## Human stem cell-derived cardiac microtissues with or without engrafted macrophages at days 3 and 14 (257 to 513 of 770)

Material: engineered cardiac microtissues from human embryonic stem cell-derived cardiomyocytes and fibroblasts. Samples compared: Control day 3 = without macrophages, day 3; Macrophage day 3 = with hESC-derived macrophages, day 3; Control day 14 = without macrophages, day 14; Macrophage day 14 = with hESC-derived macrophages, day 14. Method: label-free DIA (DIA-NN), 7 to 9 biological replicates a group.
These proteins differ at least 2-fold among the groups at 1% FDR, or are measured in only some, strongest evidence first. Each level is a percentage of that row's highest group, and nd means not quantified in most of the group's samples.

| symbol | protein | Control day 3 | Macrophage day 3 | Control day 14 | Macrophage day 14 |
| --- | --- | --- | --- | --- | --- |
| HSPB8 | Heat shock protein beta-8 | 40 | 43 | 79 | 100 |
| SLC1A4 | Neutral amino acid transporter A | 49 | 31 | 65 | 100 |
| AP1B1 | AP-1 complex subunit beta-1 | 44 | 100 | 44 | 75 |
| HINT1 | Adenosine 5'-monophosphoramidase HINT1 | 42 | 72 | 83 | 100 |
| EPHX2 | Bifunctional epoxide hydrolase 2 | nd | 34 | 100 | 91 |
| MSI2 | RNA-binding protein Musashi homolog 2 | 54 | 45 | 100 | 82 |
| MRC2 | C-type mannose receptor 2 | 100 | 78 | 52 | 39 |
| S100A4 | Protein S100-A4 | 43 | 76 | 78 | 100 |
| NQO1 | NAD(P)H dehydrogenase [quinone] 1 | 100 | 70 | 54 | 31 |
| LZIC | Protein LZIC | 35 | 53 | 56 | 100 |
| GCDH | Glutaryl-CoA dehydrogenase, mitochondrial | 97 | 59 | 100 | 43 |
| DLAT | Dihydrolipoyllysine-residue acetyltransferase component of pyruvate dehydrogenase complex, mitochondrial | 98 | 50 | 100 | 59 |
| HCK | Tyrosine-protein kinase HCK | 47 | 100 | 38 | 63 |
| MMP14 | Matrix metalloproteinase-14 | 100 | 85 | 51 | 40 |
| SH3BGR | SH3 domain-binding glutamic acid-rich protein | 42 | 46 | 76 | 100 |
| PLBD1 | Phospholipase B-like 1 | nd | 65 | 21 | 100 |
| VAC14 | Protein VAC14 homolog | 43 | 100 | 46 | 84 |
| ITGA5 | Integrin alpha-5 | 100 | 81 | 64 | 44 |
| LAMA1 | Laminin subunit alpha-1 | 100 | 65 | 32 | 30 |
| ALDH6A1 | Methylmalonate-semialdehyde/malonate-semialdehyde dehydrogenase [acylating], mitochondrial | 100 | 55 | 88 | 48 |
| B2M | Beta-2-microglobulin | 63 | 100 | 28 | 74 |
| PITPNA | Phosphatidylinositol transfer protein alpha isoform | 39 | 100 | 55 | 94 |
| TRIM54 | Tripartite motif-containing protein 54 | 40 | 45 | 72 | 100 |
| PTGR3 | Prostaglandin reductase 3 | 76 | 43 | 100 | 65 |
| DSP | Desmoplakin | 59 | 47 | 74 | 100 |
| HAGH | Hydroxyacylglutathione hydrolase, mitochondrial | 46 | 61 | 100 | 99 |
| SLC17A5 | Sialin | 41 | 100 | 35 | 86 |
| ATP1A2 | Sodium/potassium-transporting ATPase subunit alpha-2 | 67 | 25 | 57 | 100 |
| ATP6V1G1 | V-type proton ATPase subunit G 1 | 51 | 100 | 38 | 87 |
| SNX5 | Sorting nexin-5 | 35 | 100 | 47 | 78 |
| ECE1 | Endothelin-converting enzyme 1 | 100 | 80 | 79 | 42 |
| ADI1 | Acireductone dioxygenase | 36 | 72 | 61 | 100 |
| FCER1G | High affinity immunoglobulin epsilon receptor subunit gamma | nd | 100 | nd | 33 |
| SPARC | SPARC | 100 | 93 | 43 | 45 |
| LONP1 | Lon protease homolog, mitochondrial | 100 | 58 | 77 | 49 |
| AKR1A1 | Aldo-keto reductase family 1 member A1 | 44 | 92 | 71 | 100 |
| WASHC2A/WASHC2C | WASH complex subunit 2A | 38 | 100 | 37 | 67 |
| P4HA2 | Prolyl 4-hydroxylase subunit alpha-2 | 100 | 74 | 67 | 40 |
| ATP6V1C1 | V-type proton ATPase subunit C 1 | 45 | 100 | 31 | 43 |
| PRKAA2 | 5'-AMP-activated protein kinase catalytic subunit alpha-2 | 47 | 45 | 100 | 89 |
| AMT | Aminomethyltransferase, mitochondrial | 73 | 41 | 100 | 70 |
| DNPH1 | 5-hydroxymethyl-dUMP N-hydrolase | 45 | 100 | 72 | 89 |
| CTSA | Lysosomal protective protein | 45 | 100 | 36 | 76 |
| ACP2 | Lysosomal acid phosphatase | 43 | 80 | 49 | 100 |
| DDX21 | Nucleolar RNA helicase 2 | 100 | 58 | 59 | 38 |
| MYL12B/MYL12A | Myosin regulatory light chain 12B | 97 | 100 | 45 | 61 |
| ATP5F1A | ATP synthase F(1) complex subunit alpha, mitochondrial | 86 | 47 | 100 | 66 |
| MPP1 | 55 kDa erythrocyte membrane protein | 37 | 100 | 55 | 87 |
| RAB27A | Ras-related protein Rab-27A | 100 | 71 | 32 | nd |
| PPM1B | Protein phosphatase 1B | 33 | 71 | 91 | 100 |
| FN1 | Fibronectin | 92 | 100 | 52 | 46 |
| PEPD | Xaa-Pro dipeptidase | 40 | 100 | 46 | 78 |
| ALDH4A1 | Delta-1-pyrroline-5-carboxylate dehydrogenase, mitochondrial | 100 | 49 | 98 | 79 |
| PLBD2 | Putative phospholipase B-like 2 | 51 | 95 | 35 | 100 |
| MTHFD1L | Monofunctional C1-tetrahydrofolate synthase, mitochondrial | 100 | 52 | 59 | 33 |
| GAPDH | Glyceraldehyde-3-phosphate dehydrogenase | 44 | 54 | 78 | 100 |
| SCYL1 | N-terminal kinase-like protein | 98 | 100 | 63 | 37 |
| ZYX | Zyxin | 61 | 100 | 38 | 80 |
| ALDH2 | Aldehyde dehydrogenase, mitochondrial | 100 | 65 | 87 | 50 |
| GSTM1 | Glutathione S-transferase Mu 1 | 41 | 60 | 76 | 100 |
| MYH7 | Myosin-7 | 59 | 49 | 47 | 100 |
| LSP1 | Lymphocyte-specific protein 1 | nd | 30 | nd | 100 |
| TMLHE | Trimethyllysine dioxygenase, mitochondrial | 81 | 44 | 100 | 63 |
| EFHD2 | EF-hand domain-containing protein D2 | 69 | 100 | 23 | 72 |
| ADPRHL1 | Inactive ADP-ribosyltransferase ARH2 | 52 | 48 | 100 | 96 |
| PNPT1 | Polyribonucleotide nucleotidyltransferase 1, mitochondrial | 96 | 66 | 100 | 46 |
| S100A6 | Protein S100-A6 | 81 | 100 | 41 | 60 |
| NDUFS6 | NADH dehydrogenase [ubiquinone] iron-sulfur protein 6, mitochondrial | 42 | 50 | 76 | 100 |
| MCM6 | DNA replication licensing factor MCM6 | 66 | 48 | 100 | 69 |
| COQ3 | Ubiquinone biosynthesis O-methyltransferase, mitochondrial | 67 | 42 | 100 | 81 |
| SLC2A3 | Solute carrier family 2, facilitated glucose transporter member 3 | 100 | 69 | 54 | 32 |
| PRDX2 | Peroxiredoxin-2 | 44 | 50 | 84 | 100 |
| IMPDH2 | Inosine-5'-monophosphate dehydrogenase 2 | 100 | 81 | 83 | 49 |
| CRTAP | Cartilage-associated protein | 100 | 63 | 60 | 43 |
| PTBP1 | Polypyrimidine tract-binding protein 1 | 74 | 100 | 46 | 65 |
| TLN1 | Talin-1 | 68 | 100 | 48 | 63 |
| LDHB | L-lactate dehydrogenase B chain | 47 | 58 | 85 | 100 |
| RCN1 | Reticulocalbin-1 | 100 | 89 | 48 | 56 |
| WASF2 | Actin-binding protein WASF2 | nd | 100 | 35 | 92 |
| IFI16 | Gamma-interferon-inducible protein 16 | 67 | 100 | 44 | 44 |
| NPNT | Nephronectin | 34 | 45 | 100 | 86 |
| TKT | Transketolase | 62 | 100 | 42 | 57 |
| ACAT2 | Acetyl-CoA acetyltransferase, cytosolic | 100 | 97 | 71 | 47 |
| CYBRD1 | Plasma membrane ascorbate-dependent reductase CYBRD1 | 91 | 85 | 44 | 100 |
| STX12 | Syntaxin-12 | 51 | 100 | 44 | 87 |
| ANXA1 | Annexin A1 | 100 | 88 | 49 | 52 |
| SLC25A1 | Tricarboxylate transport protein, mitochondrial | 100 | 57 | 60 | 31 |
| AGTPBP1 | Cytosolic carboxypeptidase 1 | 53 | 35 | 100 | 95 |
| WDR91 | WD repeat-containing protein 91 | 31 | 100 | 38 | 94 |
| AP2A2 | AP-2 complex subunit alpha-2 | 55 | 100 | 49 | 66 |
| CEMIP | Cell migration-inducing and hyaluronan-binding protein | 100 | 38 | 44 | nd |
| CKB | Creatine kinase B-type | 45 | 52 | 72 | 100 |
| NPC2 | NPC intracellular cholesterol transporter 2 | 56 | 100 | 39 | 63 |
| PQBP1 | Polyglutamine-binding protein 1 | 33 | 56 | 84 | 100 |
| HSD17B4 | Peroxisomal multifunctional enzyme type 2 | 53 | 100 | 47 | 77 |
| MANBA | Beta-mannosidase | 40 | 65 | 72 | 100 |
| AKR1C2 | Aldo-keto reductase family 1 member C2 | 100 | 65 | 59 | 47 |
| YWHAG | 14-3-3 protein gamma | 44 | 67 | 75 | 100 |
| NRP1 | Neuropilin-1 | 41 | 89 | 61 | 100 |
| P3H2 | Prolyl 3-hydroxylase 2 | 100 | 78 | 63 | 35 |
| FSCN1 | Fascin | 71 | 100 | 46 | 54 |
| GNB4 | Guanine nucleotide-binding protein subunit beta-4 | 50 | 100 | 42 | 62 |
| AASDHPPT | L-aminoadipate-semialdehyde dehydrogenase-phosphopantetheinyl transferase | 50 | 49 | 93 | 100 |
| PCOLCE | Procollagen C-endopeptidase enhancer 1 | 47 | 89 | 37 | 100 |
| AK4 | Adenylate kinase 4, mitochondrial | 100 | 48 | 92 | 50 |
| PELO | Protein pelota homolog | 100 | 85 | 83 | 43 |
| HEBP2 | Heme-binding protein 2 | 37 | 51 | 61 | 100 |
| MSN | Moesin | 56 | 100 | 47 | 75 |
| TTYH3 | Protein tweety homolog 3 | 31 | 100 | nd | 70 |
| MYO1B | Unconventional myosin-Ib | 100 | 64 | 49 | 43 |
| JPH2 | Junctophilin-2 | 42 | 42 | 66 | 100 |
| PI4K2A | Phosphatidylinositol 4-kinase type 2-alpha | 55 | 100 | 42 | 83 |
| LAMB1 | Laminin subunit beta-1 | 100 | 68 | 34 | 29 |
| PPCS | Phosphopantothenate--cysteine ligase | 43 | 69 | 88 | 100 |
| SORBS2 | Sorbin and SH3 domain-containing protein 2 | 45 | 49 | 85 | 100 |
| HEXA | Beta-hexosaminidase subunit alpha | 42 | 89 | 46 | 100 |
| GPI | Glucose-6-phosphate isomerase | 46 | 63 | 77 | 100 |
| MYDGF | Myeloid-derived growth factor | 75 | 100 | 43 | 59 |
| GLB1 | Beta-galactosidase | 42 | 74 | 51 | 100 |
| LAMA5 | Laminin subunit alpha-5 | 49 | 45 | 82 | 100 |
| ARPP19 | cAMP-regulated phosphoprotein 19 | 44 | 67 | 72 | 100 |
| PDCD11 | Protein RRP5 homolog | 100 | 52 | 63 | 34 |
| ARPC5 | Actin-related protein 2/3 complex subunit 5 | 49 | 100 | 50 | 71 |
| SFXN3 | Sideroflexin-3 | 68 | 100 | 45 | 75 |
| TSC22D4 | TSC22 domain family protein 4 | 47 | 56 | 89 | 100 |
| ACOT13 | Acyl-coenzyme A thioesterase 13 | 47 | 39 | 100 | 60 |
| F11R | Junctional adhesion molecule A | 100 | 90 | 46 | 33 |
| PRSS23 | Serine protease 23 | 100 | 76 | 57 | 36 |
| QDPR | Dihydropteridine reductase | 49 | 68 | 86 | 100 |
| CAST | Calpastatin | 42 | 75 | 57 | 100 |
| HLA-A | HLA class I histocompatibility antigen, A alpha chain | 77 | 100 | 45 | 71 |
| ICAM1 | Intercellular adhesion molecule 1 | 47 | 100 | 37 | 62 |
| FLNB | Filamin-B | 100 | 85 | 56 | 46 |
| HSPD1 | 60 kDa heat shock protein, mitochondrial | 100 | 64 | 87 | 46 |
| TST | Thiosulfate sulfurtransferase | 100 | 60 | 81 | 50 |
| FSTL1 | Follistatin-related protein 1 | 68 | 42 | 79 | 100 |
| NCEH1 | Neutral cholesterol ester hydrolase 1 | 41 | 100 | 38 | 74 |
| ALDH5A1 | Succinate-semialdehyde dehydrogenase, mitochondrial | 92 | 48 | 100 | 57 |
| GYG1 | Glycogenin-1 | 34 | 54 | 100 | 74 |
| FREM2 | FRAS1-related extracellular matrix protein 2 | 37 | 41 | 66 | 100 |
| PCBD1 | Pterin-4-alpha-carbinolamine dehydratase | 42 | 57 | 82 | 100 |
| MMGT1 | ER membrane protein complex subunit 5 | 100 | 40 | 33 | 33 |
| ACO1 | Cytoplasmic aconitate hydratase | 50 | 61 | 91 | 100 |
| BRIX1 | Ribosome biogenesis protein BRX1 homolog | 100 | 58 | 62 | 39 |
| UAP1L1 | UDP-N-acetylhexosamine pyrophosphorylase-like protein 1 | 48 | 100 | 50 | 85 |
| COTL1 | Coactosin-like protein | 61 | 100 | 32 | 100 |
| TCEAL3 | Transcription elongation factor A protein-like 3 | 37 | 100 | 59 | 89 |
| IDH1 | Isocitrate dehydrogenase [NADP] cytoplasmic | 46 | 100 | 53 | 66 |
| RAC1 | Ras-related C3 botulinum toxin substrate 1 | 55 | 100 | 48 | 68 |
| ATP6V1B2 | V-type proton ATPase subunit B, brain isoform | 52 | 100 | 48 | 80 |
| PLEKHA5 | Pleckstrin homology domain-containing family A member 5 | 50 | 50 | 93 | 100 |
| GFM2 | Ribosome-releasing factor 2, mitochondrial | 100 | 44 | 90 | 62 |
| NRP2 | Neuropilin-2 | 45 | 88 | 48 | 100 |
| SNRPC | U1 small nuclear ribonucleoprotein C | 45 | 86 | 73 | 100 |
| ISOC1 | Isochorismatase domain-containing protein 1 | 52 | 48 | 100 | 80 |
| UQCRC2 | Cytochrome b-c1 complex subunit 2, mitochondrial | 64 | 50 | 100 | 70 |
| TMEM43 | Transmembrane protein 43 | 100 | 73 | 50 | 30 |
| MSRA | Mitochondrial peptide methionine sulfoxide reductase | 40 | 54 | 78 | 100 |
| ATP6V1A | V-type proton ATPase catalytic subunit A | 55 | 100 | 50 | 74 |
| CNN2 | Calponin-2 | 89 | 100 | 46 | 52 |
| GRN | Progranulin | 41 | 100 | 36 | 64 |
| L2HGDH | L-2-hydroxyglutarate dehydrogenase, mitochondrial | 85 | 45 | 100 | 67 |
| RDH13 | Retinol dehydrogenase 13 | 50 | 40 | 97 | 100 |
| HMGN5 | High mobility group nucleosome-binding domain-containing protein 5 | nd | 42 | 93 | 100 |
| PGAM1 | Phosphoglycerate mutase 1 | 49 | 63 | 77 | 100 |
| DHRS4 | Dehydrogenase/reductase SDR family member 4 | 97 | 68 | 100 | 47 |
| MCAM | Cell surface glycoprotein MUC18 | 37 | 41 | 41 | 100 |
| RCSD1 | CapZ-interacting protein | 45 | 72 | 79 | 100 |
| CTNNA3 | Catenin alpha-3 | 64 | 50 | 89 | 100 |
| TOMM34 | Mitochondrial import receptor subunit TOM34 | 97 | 100 | 78 | 44 |
| RPF2 | Ribosome production factor 2 homolog | 100 | 71 | 67 | 32 |
| STK10 | Serine/threonine-protein kinase 10 | nd | 100 | 28 | 57 |
| PEG10 | Retrotransposon-derived protein PEG10 | 58 | 41 | 94 | 100 |
| ACAD10 | Acyl-CoA dehydrogenase family member 10 | 68 | 41 | 100 | 78 |
| EIF4H | Eukaryotic translation initiation factor 4H | 67 | 49 | 81 | 100 |
| TAMM41 | Phosphatidate cytidylyltransferase, mitochondrial | 100 | 49 | 74 | 36 |
| BST1 | ADP-ribosyl cyclase/cyclic ADP-ribose hydrolase 2 | 100 | 77 | 68 | 46 |
| PSME1 | Proteasome activator complex subunit 1 | 49 | 93 | 62 | 100 |
| BBS2 | BBSome complex member BBS2 | 100 | 75 | 8 | nd |
| BABAM1 | BRISC and BRCA1-A complex member 1 | 46 | 81 | 100 | 97 |
| ORM2 | Alpha-1-acid glycoprotein 2 | 44 | 26 | 47 | 100 |
| SMPX | Small muscular protein | 54 | 40 | 69 | 100 |
| HACD3 | Very-long-chain (3R)-3-hydroxyacyl-CoA dehydratase 3 | 100 | 79 | 45 | 50 |
| OSTF1 | Osteoclast-stimulating factor 1 | 47 | 100 | 56 | 100 |
| DOCK11 | Dedicator of cytokinesis protein 11 | 63 | 100 | 41 | nd |
| HMGCS1 | Hydroxymethylglutaryl-CoA synthase, cytoplasmic | 100 | 66 | 61 | 45 |
| FCGR3A | Low affinity immunoglobulin gamma Fc region receptor III-A | nd | 100 | nd | 39 |
| IKBIP | Inhibitor of nuclear factor kappa-B kinase-interacting protein | 100 | 68 | 53 | 39 |
| PHKA2 | Phosphorylase b kinase regulatory subunit alpha, liver isoform | 57 | 49 | 86 | 100 |
| AFAP1L1 | Actin filament-associated protein 1-like 1 | 73 | 43 | 100 | 92 |
| FBLIM1 | Filamin-binding LIM protein 1 | 47 | 54 | 97 | 100 |
| VWA5A | von Willebrand factor A domain-containing protein 5A | 51 | 100 | 48 | 91 |
| BROX | BRO1 domain-containing protein BROX | 37 | 100 | 36 | 68 |
| GATD1 | Glutamine amidotransferase-like class 1 domain-containing protein 1 | 47 | 96 | 86 | 100 |
| MAN2B2 | Epididymis-specific alpha-mannosidase | 33 | 66 | 42 | 100 |
| CALM1/CALM2/CALM3 | Calmodulin-1 | 61 | 100 | 43 | 83 |
| POPDC2 | Popeye domain-containing protein 2 | 71 | 49 | 85 | 100 |
| A1BG | Alpha-1B-glycoprotein | 52 | 31 | 62 | 100 |
| TMEM245 | Transmembrane protein 245 | 100 | 34 | 72 | nd |
| PFN1 | Profilin-1 | 58 | 100 | 47 | 56 |
| MOB1B/MOB1A | MOB kinase activator 1B | 46 | 100 | 48 | 74 |
| RCN3 | Reticulocalbin-3 | 100 | 100 | 50 | 54 |
| ADA | Adenosine deaminase | 66 | 100 | 36 | 83 |
| NIPSNAP2 | Protein NipSnap homolog 2 | 83 | 49 | 100 | 79 |
| SELENBP1 | Methanethiol oxidase | 48 | 60 | 78 | 100 |
| CD14 | Monocyte differentiation antigen CD14 | nd | 100 | nd | 46 |
| APOL2 | Apolipoprotein L2 | 56 | 100 | 44 | 69 |
| NARS2 | Asparaginyl-tRNA synthetase | 100 | 50 | 73 | 45 |
| SUOX | Sulfite oxidase, mitochondrial | 42 | 66 | 83 | 100 |
| TNNT2 | Troponin T, cardiac muscle | 92 | 100 | 50 | 74 |
| CKAP4 | Cytoskeleton-associated protein 4 | 100 | 59 | 58 | 40 |
| TPP1 | Tripeptidyl-peptidase 1 | 50 | 100 | 55 | 94 |
| MRPL2 | Large ribosomal subunit protein uL2m | 100 | 48 | 89 | 76 |
| CXADR | Coxsackievirus and adenovirus receptor | 100 | 39 | 66 | 69 |
| NUBPL | Iron-sulfur cluster transfer protein NUBPL | 68 | 46 | 100 | 82 |
| IGF2 | Insulin-like growth factor 2 | nd | nd | 28 | 100 |
| SEC61B | Protein transport protein Sec61 subunit beta | 100 | 51 | 48 | 34 |
| AZGP1 | Zinc-alpha-2-glycoprotein | 49 | 30 | 60 | 100 |
| EPDR1 | Mammalian ependymin-related protein 1 | 49 | 55 | 100 | 92 |
| ENG | Endoglin | 100 | 87 | 62 | 44 |
| TOMM5 | Mitochondrial import receptor subunit TOM5 homolog | 100 | 52 | 59 | 23 |
| TPD52L2 | Tumor protein D54 | 49 | 100 | 53 | 81 |
| TGFBI | Transforming growth factor-beta-induced protein ig-h3 | 61 | 100 | 41 | 64 |
| ITGB1 | Integrin beta-1 | 100 | 72 | 65 | 48 |
| PARP4 | Protein mono-ADP-ribosyltransferase PARP4 | 41 | 87 | 85 | 100 |
| SELENON | Selenoprotein N | 100 | 66 | 56 | 43 |
| SULT1A1 | Sulfotransferase 1A1 | 46 | 66 | 76 | 100 |
| SNCA | Alpha-synuclein | 52 | 100 | 56 | 43 |
| PPP6R1 | Serine/threonine-protein phosphatase 6 regulatory subunit 1 | nd | 100 | 42 | 82 |
| SIRPA | Tyrosine-protein phosphatase non-receptor type substrate 1 | 37 | 100 | 44 | 60 |
| TXNDC5 | Thioredoxin domain-containing protein 5 | 86 | 100 | 49 | 73 |
| CPS1 | Carbamoyl-phosphate synthase [ammonia], mitochondrial | 100 | 49 | 86 | 50 |
| VPS13A | Intermembrane lipid transfer protein VPS13A | 74 | 39 | 61 | 100 |
| PEBP1 | Phosphatidylethanolamine-binding protein 1 | 46 | 84 | 77 | 100 |
| ITPR2 | Inositol 1,4,5-trisphosphate-gated calcium channel ITPR2 | nd | 30 | 53 | 100 |
| MRPL55 | Large ribosomal subunit protein mL55 | 75 | 49 | 100 | 63 |
| VDAC2 | Non-selective voltage-gated ion channel VDAC2 | 100 | 63 | 94 | 47 |
| PRELP | Prolargin | 55 | 49 | 75 | 100 |
| SLC27A6 | Long-chain fatty acid transport protein 6 | 67 | 35 | 100 | 62 |
| LRG1 | Leucine-rich alpha-2-glycoprotein | 63 | 32 | 64 | 100 |
| TALDO1 | Transaldolase | 48 | 100 | 60 | 67 |
| STMN1 | Stathmin | 40 | 64 | 62 | 100 |
| ATP6V1E1 | V-type proton ATPase subunit E 1 | 62 | 100 | 48 | 66 |
| NDUFA11 | NADH dehydrogenase [ubiquinone] 1 alpha subcomplex subunit 11 | 66 | 43 | 100 | 76 |
| GLRX | Glutaredoxin-1 | 45 | 87 | 66 | 100 |
| ITGA3 | Integrin alpha-3 | 100 | 70 | 57 | 47 |
| YARS2 | Tyrosine--tRNA ligase, mitochondrial | 100 | 46 | 67 | 37 |
| NSDHL | Sterol-4-alpha-carboxylate 3-dehydrogenase, decarboxylating | 100 | 71 | 58 | 43 |
| PARK7 | Parkinson disease protein 7 | 49 | 64 | 80 | 100 |
| GUSB | Beta-glucuronidase | nd | 81 | 37 | 100 |
| NT5C | 5'(3')-deoxyribonucleotidase, cytosolic type | 46 | 65 | 95 | 100 |
| CYBB | NADPH oxidase 2 | nd | 100 | nd | 42 |
| ATP6AP1 | V-type proton ATPase subunit S1 | 52 | 100 | 39 | 70 |
| AUH | Methylglutaconyl-CoA hydratase, mitochondrial | 76 | 47 | 100 | 61 |
| APPL2 | DCC-interacting protein 13-beta | nd | 100 | 39 | 56 |
| PGLYRP2 | N-acetylmuramoyl-L-alanine amidase | 54 | 32 | 49 | 100 |
| COQ9 | Ubiquinone biosynthesis protein COQ9, mitochondrial | 71 | 46 | 100 | 84 |